**Arabidopsis thaliana leaf proteome under heat stress in Col-0 and an ATG8a-complemented atg8a line**

Leaves of 4-week-old Arabidopsis plants grown at 23 °C were sampled either untreated or after heat stress at 42 °C for 2 h. Two genotypes were compared: wild-type Col-0 and an atg8a mutant carrying ATG8a(S) under an ATG8 promoter. ATG8 is the ubiquitin-like protein that decorates autophagosome membranes and recruits cargo. Arabidopsis has nine ATG8 isoforms, and the isoform that dominates is thought to shape which proteins autophagy removes.

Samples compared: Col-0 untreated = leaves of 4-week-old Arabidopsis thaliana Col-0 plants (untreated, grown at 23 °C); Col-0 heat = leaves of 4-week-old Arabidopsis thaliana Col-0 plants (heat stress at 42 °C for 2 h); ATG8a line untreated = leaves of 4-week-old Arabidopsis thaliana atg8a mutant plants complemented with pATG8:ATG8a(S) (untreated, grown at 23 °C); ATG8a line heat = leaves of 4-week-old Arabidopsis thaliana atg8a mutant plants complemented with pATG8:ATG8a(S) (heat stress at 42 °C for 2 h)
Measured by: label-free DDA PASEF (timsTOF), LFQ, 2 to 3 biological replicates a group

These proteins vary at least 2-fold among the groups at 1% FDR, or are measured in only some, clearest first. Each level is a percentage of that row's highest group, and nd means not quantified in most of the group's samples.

| gene | name | Col-0 untreated | Col-0 heat | ATG8a line untreated | ATG8a line heat |
| --- | --- | --- | --- | --- | --- |
| CLPB3 | Chaperone protein ClpB3, chloroplastic | 22 | 100 | 18 | 74 |
| PAP1 | Probable plastid-lipid-associated protein 1, chloroplastic | 25 | 100 | 21 | 87 |
| CP29B | RNA-binding protein CP29B, chloroplastic | 100 | 31 | 78 | 27 |
| CP33 | RNA-binding protein CP33, chloroplastic | 100 | 25 | 80 | 33 |
| MEC18.18 | Aha1 domain-containing protein | 26 | 100 | nd | 78 |
| HSP90-1 | Heat shock protein 90-1 | nd | 90 | 30 | 100 |

Heat-inducible chaperones stand out, and both genotypes show them the same way: the chloroplast disaggregase ClpB3, cytosolic HSP90-1 and an Aha1-domain protein related to the HSP90 co-chaperone are all highest after heat. HSP90-1 was not detected in untreated Col-0 leaves. The chloroplast RNA-binding proteins CP29B and CP33 move the opposite way and fall to about a third of their untreated level after heat; a change in extractability under stress could contribute to this.